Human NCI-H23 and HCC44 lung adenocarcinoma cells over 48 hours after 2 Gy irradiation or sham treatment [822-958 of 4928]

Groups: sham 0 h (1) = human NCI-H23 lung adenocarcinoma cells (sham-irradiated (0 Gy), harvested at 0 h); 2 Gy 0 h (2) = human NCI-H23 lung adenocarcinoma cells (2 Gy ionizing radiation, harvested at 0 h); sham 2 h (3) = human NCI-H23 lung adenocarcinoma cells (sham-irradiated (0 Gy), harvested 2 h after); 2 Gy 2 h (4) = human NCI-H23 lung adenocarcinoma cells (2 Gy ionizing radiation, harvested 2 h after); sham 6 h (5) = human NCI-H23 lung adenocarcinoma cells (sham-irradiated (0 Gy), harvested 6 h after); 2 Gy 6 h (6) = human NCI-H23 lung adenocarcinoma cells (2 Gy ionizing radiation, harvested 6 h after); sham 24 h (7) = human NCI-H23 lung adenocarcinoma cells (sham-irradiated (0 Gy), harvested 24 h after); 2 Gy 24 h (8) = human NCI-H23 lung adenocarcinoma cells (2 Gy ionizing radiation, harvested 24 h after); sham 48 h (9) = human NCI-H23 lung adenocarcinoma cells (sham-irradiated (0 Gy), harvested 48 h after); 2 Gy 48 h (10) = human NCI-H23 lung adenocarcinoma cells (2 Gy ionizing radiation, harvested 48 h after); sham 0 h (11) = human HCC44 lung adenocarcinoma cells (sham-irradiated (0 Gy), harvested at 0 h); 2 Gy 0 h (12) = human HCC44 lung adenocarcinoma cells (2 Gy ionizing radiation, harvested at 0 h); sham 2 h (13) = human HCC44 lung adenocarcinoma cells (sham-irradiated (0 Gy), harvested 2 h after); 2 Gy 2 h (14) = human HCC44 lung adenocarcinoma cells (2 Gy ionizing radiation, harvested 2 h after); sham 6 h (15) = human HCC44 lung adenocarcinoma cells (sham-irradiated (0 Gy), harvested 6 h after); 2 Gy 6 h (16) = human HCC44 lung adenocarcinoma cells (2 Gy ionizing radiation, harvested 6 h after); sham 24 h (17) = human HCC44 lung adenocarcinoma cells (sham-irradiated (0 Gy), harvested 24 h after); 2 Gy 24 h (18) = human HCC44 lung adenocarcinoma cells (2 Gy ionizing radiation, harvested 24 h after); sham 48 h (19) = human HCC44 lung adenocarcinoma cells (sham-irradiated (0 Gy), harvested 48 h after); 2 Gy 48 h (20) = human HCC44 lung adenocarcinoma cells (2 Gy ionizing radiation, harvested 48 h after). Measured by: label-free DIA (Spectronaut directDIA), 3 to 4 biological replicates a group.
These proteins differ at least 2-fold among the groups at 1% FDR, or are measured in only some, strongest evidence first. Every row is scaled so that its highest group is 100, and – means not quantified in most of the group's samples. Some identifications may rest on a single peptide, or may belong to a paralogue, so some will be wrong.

gene	name	sham 0 h (1)	2 Gy 0 h (2)	sham 2 h (3)	2 Gy 2 h (4)	sham 6 h (5)	2 Gy 6 h (6)	sham 24 h (7)	2 Gy 24 h (8)	sham 48 h (9)	2 Gy 48 h (10)	sham 0 h (11)	2 Gy 0 h (12)	sham 2 h (13)	2 Gy 2 h (14)	sham 6 h (15)	2 Gy 6 h (16)	sham 24 h (17)	2 Gy 24 h (18)	sham 48 h (19)	2 Gy 48 h (20)
MSH6	DNA mismatch repair protein Msh6	59	59	71	77	81	77	80	89	100	88	20	22	36	36	27	30	36	30	37	35
SPR	Sepiapterin reductase	88	97	100	94	88	97	92	93	92	91	29	31	24	27	28	24	32	29	37	34
AP2M1	AP-2 complex subunit mu	28	28	22	30	31	23	25	27	27	23	100	97	91	84	83	88	66	88	62	84
DUS3L	tRNA-dihydrouridine(47) synthase [NAD(P)(+)]-like	28	23	33	41	31	35	35	35	35	35	100	80	92	92	87	89	75	69	67	85
CHPF2	Chondroitin sulfate glucuronyltransferase	44	40	34	44	46	36	30	31	25	26	100	98	80	81	83	87	61	74	60	72
EFEMP1	EGF-containing fibulin-like extracellular matrix protein 1	23	23	19	19	18	23	26	27	100	81	24	19	22	18	21	24	23	25	40	43
UNC93B1	Protein unc-93 homolog B1	84	100	74	63	74	68	73	73	74	96	22	23	15	18	16	16	22	27	22	25
COMP	Cartilage oligomeric matrix protein	18	20	10	15	10	14	10	14	5	4	100	64	52	37	47	43	20	28	10	9
POLR2A	DNA-directed RNA polymerase II subunit RPB1	100	59	78	71	66	71	94	85	76	71	31	31	24	22	27	23	26	27	19	19
MDK	Midkine	23	31	21	20	24	19	37	22	46	38	23	16	20	29	25	22	35	44	100	96
GPD1L	Glycerol-3-phosphate dehydrogenase 1-like protein	24	24	24	27	27	28	27	31	45	44	52	50	54	48	60	57	70	66	96	100
HIBCH	3-hydroxyisobutyryl-CoA hydrolase, mitochondrial	99	100	74	76	89	84	79	85	93	81	27	28	27	31	27	25	31	32	36	42
A0A0B4J269	G-protein coupled receptors family 1 profile domain-containing protein	61	63	84	87	75	82	87	100	95	98	25	28	27	26	31	28	30	21	25	16
COL18A1	Collagen alpha-1(XVIII) chain	24	29	17	15	19	21	22	19	25	22	90	80	68	64	85	77	66	83	94	100
GNG11	Guanine nucleotide-binding protein G(I)/G(S)/G(O) subunit gamma-11	69	100	75	70	79	67	73	53	43	37	13	20	16	21	22	13	15	12	12	10
STK38L	Serine/threonine-protein kinase 38-like	68	74	63	77	75	72	79	89	94	100	29	29	35	38	31	34	32	26	24	28
TMEM231	Transmembrane protein 231	23	24	25	25	24	24	22	21	25	30	74	77	72	75	81	83	67	70	100	86
CDK2	Cyclin-dependent kinase 2	94	82	90	92	99	99	92	100	78	74	35	33	43	45	40	45	37	35	33	36
ATM	Serine-protein kinase ATM	27	27	29	25	23	26	22	20	16	22	91	88	90	85	99	90	79	92	82	100
FOXE1	Forkhead box protein E1	100	61	66	44	64	57	60	54	30	–	30	–	12	10	11	13	–	21	–	4
HMGA1	High mobility group protein HMG-I/HMG-Y	31	26	22	20	21	26	14	14	16	14	85	87	65	76	100	78	54	68	51	39
SYNGR3	Synaptogyrin-3	58	65	54	40	69	59	75	71	100	91	–	–	–	18	–	–	8	–	11	–
PRSS23	Serine protease 23	12	15	15	16	14	12	17	21	17	16	64	53	58	64	65	59	81	80	73	100
ZC3HAV1L	Zinc finger CCCH-type antiviral protein 1-like	66	63	76	80	79	83	95	94	97	100	19	14	34	28	21	29	30	29	33	36
ERVMER34-1	Endogenous retroviral envelope protein HEMO	95	100	95	88	95	93	76	75	38	58	25	36	21	31	27	30	15	23	31	20
SNAPC4	snRNA-activating protein complex subunit 4	38	33	33	40	47	34	30	32	27	25	75	76	95	79	94	100	75	72	75	78
THSD4	Thrombospondin type-1 domain-containing protein 4	40	59	26	37	30	37	47	66	100	59	–	–	–	13	30	9	11	31	–	9
TNC	Tenascin	17	19	14	14	14	13	12	12	11	13	63	100	36	38	67	65	27	54	18	19
PLCG1	1-phosphatidylinositol 4,5-bisphosphate phosphodiesterase gamma-1	61	50	73	69	59	75	86	100	100	89	22	18	26	19	18	21	29	19	23	19
YJU2	Splicing factor YJU2	78	76	100	85	88	96	91	92	84	78	25	22	32	33	33	29	35	26	27	23
NIBAN2	Protein Niban 2	32	33	32	38	33	35	35	38	47	41	68	64	81	75	92	89	100	91	90	93
SLC19A2	Thiamine transporter 1	19	18	16	24	23	17	12	23	14	23	100	93	91	81	82	95	71	75	79	65
FERMT1	Fermitin family homolog 1	31	38	27	40	34	36	34	39	31	29	75	75	86	77	71	79	92	88	80	100
COX15	Heme A synthase COX15	100	100	69	74	95	83	81	86	90	84	28	28	26	30	27	29	27	32	28	39
EFNB1	Ephrin-B1	82	100	83	79	89	78	87	89	93	94	24	21	26	30	26	25	29	29	38	31
PPP1R9B	Neurabin-2	95	62	70	47	62	57	100	60	72	53	23	27	16	21	21	14	17	23	19	10
EREG	Proepiregulin	42	58	49	47	33	44	51	55	57	100	13	15	9	20	12	14	11	3	9	8
SLC30A1	Proton-coupled zinc antiporter SLC30A1	40	46	38	48	38	40	30	26	20	23	84	93	72	82	87	85	80	88	100	86
XPO7	Exportin-7	51	49	70	69	58	76	78	89	100	90	23	17	24	23	22	25	39	21	29	25
CXCL1	Growth-regulated alpha protein	73	100	66	73	44	54	58	42	47	70	11	–	–	40	17	4	–	5	–	–
TEC	Tyrosine-protein kinase Tec	16	14	12	26	20	16	19	24	20	23	67	67	74	64	63	86	69	77	67	100
PARVA	Alpha-parvin	31	35	32	36	36	32	33	32	32	30	73	81	86	87	86	95	98	100	90	90
PDP1	[Pyruvate dehydrogenase [acetyl-transferring]]-phosphatase 1, mitochondrial	35	37	24	31	31	29	26	30	38	32	74	74	65	68	67	64	71	78	87	100
HK1	Hexokinase-1	35	35	25	33	30	27	26	30	33	31	100	93	82	88	83	79	70	80	70	77
ARIH2	E3 ubiquitin-protein ligase ARIH2	38	40	54	52	42	59	61	70	79	100	19	20	22	15	17	16	32	14	24	19
HTATIP2	Protein HTATIP2	35	38	27	32	34	32	27	30	42	40	92	100	84	88	86	86	78	85	85	96
ANO10	Anoctamin-10	35	38	27	33	36	29	29	30	34	30	100	92	92	87	89	96	80	89	77	95
TGFBR1	TGF-beta receptor type-1	43	48	36	42	43	43	38	36	28	25	95	86	84	80	89	95	81	93	89	100
CES1	Liver carboxylesterase 1	16	–	6	16	–	–	–	–	–	13	64	69	64	60	63	65	64	71	86	100
FABP5	Fatty acid-binding protein 5	24	29	38	32	25	36	27	32	32	41	86	100	74	76	96	83	90	62	93	64
CLEC3B	Tetranectin	51	46	32	39	25	38	26	21	10	11	100	86	74	67	64	58	30	42	15	21
ANO6	Anoctamin-6	91	100	74	79	94	82	74	77	94	83	35	34	30	35	31	32	33	34	34	41
NIP7	60S ribosome subunit biogenesis protein NIP7 homolog	100	49	50	45	46	46	50	50	49	49	18	19	18	20	22	18	14	19	15	15
POLD3	DNA polymerase delta subunit 3	62	53	71	73	65	75	80	85	98	100	23	24	28	25	29	25	33	23	28	25
ATG9A	Autophagy-related protein 9A	33	40	28	36	30	33	33	36	41	37	100	98	86	81	83	86	86	82	79	93
DCUN1D4	DCN1-like protein 4	86	85	97	86	85	100	88	87	87	93	32	26	42	40	36	35	36	40	41	42
DHCR7	7-dehydrocholesterol reductase	32	32	24	31	33	28	26	28	35	31	73	73	62	60	63	64	63	67	76	100
ATF6	Cyclic AMP-dependent transcription factor ATF-6 alpha	98	100	79	91	97	80	73	80	59	65	45	39	46	50	37	44	27	30	26	33
CSE1L	Exportin-2	64	61	84	82	69	89	94	100	99	97	21	19	23	22	25	23	37	22	28	23
TMEM38B	Trimeric intracellular cation channel type B	39	34	28	34	38	28	28	28	33	20	100	98	87	85	77	87	78	78	74	86
STARD7	StAR-related lipid transfer protein 7, mitochondrial	78	95	91	100	80	91	73	76	56	59	25	35	43	42	38	35	36	24	17	20
PTX3	Pentraxin-related protein PTX3	89	94	93	95	72	59	72	76	81	100	39	43	44	43	36	28	21	21	27	28
SCD	Stearoyl-CoA desaturase	26	24	22	25	39	32	65	58	53	44	44	47	37	38	37	48	65	63	98	100
UBAP2	Ubiquitin-associated protein 2	43	45	55	46	45	44	40	35	30	40	96	94	87	82	100	97	73	75	84	64
MDH1	Malate dehydrogenase, cytoplasmic	53	52	63	58	55	68	65	74	82	100	19	18	19	17	21	20	32	21	30	24
NGDN	Neuroguidin	100	48	46	41	50	42	49	45	42	32	18	18	11	13	19	18	11	17	12	14
FNBP1L	Formin-binding protein 1-like	76	83	92	78	75	82	95	75	88	100	20	18	28	29	25	21	37	37	49	38
PAFAH1B1	Platelet-activating factor acetylhydrolase IB subunit beta	77	72	81	80	71	89	86	100	97	96	27	26	31	27	30	33	39	31	30	26
ITPRIPL2	Inositol 1,4,5-trisphosphate receptor-interacting protein-like 2	24	32	24	32	23	21	17	14	14	21	80	100	86	90	79	80	45	50	39	50
SORD	Sorbitol dehydrogenase	27	24	32	37	41	35	37	39	41	41	45	47	67	50	75	73	74	84	87	100
DNAAF5	Dynein axonemal assembly factor 5	54	55	75	74	58	80	83	97	94	100	18	21	27	25	25	24	39	21	32	25
B3GALT6	Beta-1,3-galactosyltransferase 6	34	31	26	34	38	27	25	28	28	21	97	100	94	81	84	91	69	94	58	75
SNAPC2	snRNA-activating protein complex subunit 2	38	31	43	31	35	37	36	28	27	23	66	73	77	84	98	100	83	67	100	80
MSMO1	Methylsterol monooxygenase 1	25	20	15	19	21	17	21	18	26	17	58	51	52	47	54	42	63	67	66	100
TNS3	Tensin-3	59	60	68	71	76	64	73	76	69	62	24	32	32	31	31	32	59	61	89	100
1		41	65	42	51	26	57	26	19	9	16	100	85	96	69	79	73	35	28	22	18
COX20	Cytochrome c oxidase assembly protein COX20, mitochondrial	98	100	76	70	84	80	68	68	46	58	31	30	27	30	29	31	25	28	26	29
RAB29	Ras-related protein Rab-7L1	33	38	26	32	34	31	27	31	35	31	78	73	72	65	72	71	65	78	73	100
SLC38A1	Sodium-coupled neutral amino acid symporter 1	38	42	36	36	39	38	34	37	26	31	95	100	72	84	82	81	79	86	100	87
NOTCH3	Neurogenic locus notch homolog protein 3	27	42	26	29	29	40	56	68	100	84	6	2	11	27	10	11	–	7	20	–
PARD6B	Partitioning defective 6 homolog beta	84	95	67	80	85	70	84	89	100	100	29	30	33	37	23	30	29	32	31	32
BCL10	B-cell lymphoma/leukemia 10	65	67	91	70	60	89	91	90	83	100	25	25	16	25	23	21	41	24	40	29
NNMT	Nicotinamide N-methyltransferase	43	53	64	54	49	66	64	65	97	100	20	18	19	20	18	16	38	22	55	44
TRAPPC9	Trafficking protein particle complex subunit 9	71	79	65	78	76	72	77	93	100	90	–	–	26	29	23	17	20	15	25	21
LIMA1	LIM domain and actin-binding protein 1	54	33	41	34	29	34	37	25	19	19	95	100	72	69	100	86	52	76	42	43
QKI	KH domain-containing RNA-binding protein QKI	41	39	41	35	37	37	34	32	31	32	95	92	78	84	100	91	79	77	100	90
ISOC2	Isochorismatase domain-containing protein 2	33	32	21	25	27	24	26	26	41	29	79	83	74	78	78	72	75	89	98	100
GORASP2	Golgi reassembly-stacking protein 2	82	83	90	94	82	93	96	100	92	97	30	31	27	29	31	31	41	26	43	36
DOCK4	Dedicator of cytokinesis protein 4	27	34	30	39	31	34	31	30	32	37	87	82	100	87	77	89	73	80	70	74
EGFL7	Epidermal growth factor-like protein 7	62	57	39	49	59	51	69	52	100	74	24	19	6	15	9	17	30	13	14	25
GPRC5C	G-protein coupled receptor family C group 5 member C	29	35	26	26	31	31	26	24	26	28	76	77	76	79	85	79	96	99	100	88
LGMN	Legumain	38	42	35	38	33	37	28	34	31	31	91	100	78	79	86	93	76	87	85	92
SLC67A1	Solute carrier family 67 member A1	71	72	63	59	76	65	66	78	100	88	23	30	26	29	28	27	26	27	37	41
UBLCP1	Ubiquitin-like domain-containing CTD phosphatase 1	68	63	78	80	74	82	87	95	100	94	24	25	33	30	32	29	39	27	35	30
LAGE3	EKC/KEOPS complex subunit LAGE3	44	45	78	77	69	86	81	88	100	98	21	1	17	14	17	20	39	20	30	16
KNTC1	Kinetochore-associated protein 1	52	51	70	68	56	72	84	99	90	100	17	19	28	18	18	22	36	21	26	23
PRKAB1	5'-AMP-activated protein kinase subunit beta-1	51	59	45	86	66	73	67	86	88	100	21	19	32	30	9	26	37	25	18	25
SLC16A7	Monocarboxylate transporter 2	31	31	20	30	33	26	30	31	34	31	82	82	60	68	64	68	73	73	82	100
C4A	Complement C4-A	27	36	22	24	25	27	22	19	14	14	100	94	56	50	64	59	34	43	28	29
IDH1	Isocitrate dehydrogenase [NADP] cytoplasmic	47	45	59	57	50	64	75	83	100	93	22	17	22	21	21	20	42	23	41	34
TMEM256	Transmembrane protein 256	95	100	68	68	91	63	59	69	52	57	28	22	26	40	28	32	26	28	31	20
PTGS2	Prostaglandin G/H synthase 2	20	24	17	19	21	20	20	21	33	32	92	88	88	86	71	70	41	50	87	100
KRAS	GTPase KRas	99	98	72	81	98	87	83	96	100	99	24	28	21	26	25	28	26	31	29	33
MRFAP1	MORF4 family-associated protein 1	54	54	60	53	51	50	43	36	22	25	86	92	97	100	97	98	88	92	82	72
NAA16	N-alpha-acetyltransferase 16, NatA auxiliary subunit	20	24	26	36	24	29	32	32	35	33	55	71	100	70	69	75	82	64	69	72
AFG2A	ATPase family gene 2 protein homolog A	71	75	86	97	86	88	94	98	94	100	35	45	43	36	40	36	34	32	24	25
TFRC	Transferrin receptor protein 1	47	49	41	44	44	43	36	37	29	33	90	100	77	82	83	86	76	80	79	82
MDFIC	MyoD family inhibitor domain-containing protein	18	30	16	25	25	31	25	23	22	22	84	92	65	76	79	77	73	79	100	83
PPP1R13L	RelA-associated inhibitor	94	100	85	84	95	79	74	69	63	69	53	57	51	53	46	48	33	34	30	26
C3orf33	Protein C3orf33	100	91	67	77	91	68	67	81	84	85	30	31	28	43	30	43	29	35	31	37
CTHRC1	Collagen triple helix repeat-containing protein 1	15	19	–	64	38	11	23	23	25	35	100	95	78	78	80	84	61	78	86	83
TAP1	Antigen peptide transporter 1	100	94	74	88	94	82	62	62	62	57	42	40	35	40	35	36	29	34	32	35
CSTB	Cystatin-B	21	27	30	27	23	24	30	29	27	31	65	68	56	52	75	65	86	52	100	58
CPNE1	Copine-1	49	50	64	65	55	65	71	84	100	88	25	23	22	23	22	22	32	20	26	19
SNX19	Sorting nexin-19	35	36	30	35	27	27	25	19	31	28	100	66	87	90	82	89	72	87	76	64
NUDCD2	NudC domain-containing protein 2	73	70	86	76	76	87	89	93	98	100	18	24	26	32	23	29	36	21	34	25
SPRY2	Protein sprouty homolog 2	27	35	32	30	31	29	30	27	35	35	86	100	71	78	89	85	69	79	88	70
ACOX1	Peroxisomal acyl-coenzyme A oxidase 1	36	39	31	30	35	30	28	29	33	28	100	95	85	88	80	93	69	75	75	78
SLC4A2	Anion exchange protein 2	88	100	80	80	95	82	72	65	36	36	43	43	39	44	38	41	31	33	28	29
FAM83G	Protein FAM83G	27	30	32	36	34	30	26	28	34	35	79	100	76	79	78	80	54	53	48	49
TJAP1	Tight junction-associated protein 1	64	67	100	73	79	92	90	78	76	88	16	13	28	26	24	22	39	30	45	30
PARP14	Protein mono-ADP-ribosyltransferase PARP14	33	32	28	37	39	31	31	30	29	32	85	69	100	83	86	91	90	89	85	95
NHLRC2	NHL repeat-containing protein 2	51	49	64	72	53	69	77	86	100	98	21	20	20	16	20	20	31	19	23	19
ME3	NADP-dependent malic enzyme, mitochondrial	23	25	17	16	18	16	17	18	29	23	42	41	44	45	47	52	63	69	100	86
TMEM33	Transmembrane protein 33	35	34	31	34	31	29	26	28	30	32	100	95	87	86	82	88	68	75	67	80
REEP6	Receptor expression-enhancing protein 6	58	63	66	53	50	64	54	63	80	100	19	16	22	23	22	20	26	24	46	40
SUMF1	Formylglycine-generating enzyme	39	40	31	34	38	34	32	32	30	29	82	83	76	71	79	79	81	82	87	100
NACC2	Nucleus accumbens-associated protein 2	19	30	23	32	38	33	31	27	18	–	82	89	78	94	82	100	69	69	81	74
SETD7	Histone-lysine N-methyltransferase SETD7	19	19	28	25	18	20	17	27	24	40	79	70	86	63	78	80	100	64	77	63
PHYH	Phytanoyl-CoA dioxygenase, peroxisomal	88	84	60	72	74	74	77	76	100	99	26	24	19	30	18	21	20	25	29	29
OSBPL1A	Oxysterol-binding protein-related protein 1	31	21	27	38	32	17	34	39	45	38	85	97	65	79	68	80	100	92	92	90
STOML2	Stomatin-like protein 2, mitochondrial	94	100	80	75	87	82	70	70	70	68	30	32	27	32	29	30	27	29	31	28
NCOR2	Nuclear receptor corepressor 2	36	39	38	40	47	39	35	36	35	31	97	100	96	95	98	94	72	81	73	74
FAM120A	Constitutive coactivator of PPAR-gamma-like protein 1	31	29	31	39	34	29	32	34	33	31	88	94	100	84	82	91	77	84	69	83
GARS1	Glycine--tRNA ligase	65	64	71	72	70	78	79	90	100	89	36	36	32	32	32	33	33	29	33	33
UACA	Uveal autoantigen with coiled-coil domains and ankyrin repeats	23	25	23	23	23	22	28	32	36	32	67	67	66	61	73	67	63	79	84	100
STK10	Serine/threonine-protein kinase 10	29	30	30	36	34	33	29	32	31	32	74	69	100	80	91	97	91	85	81	93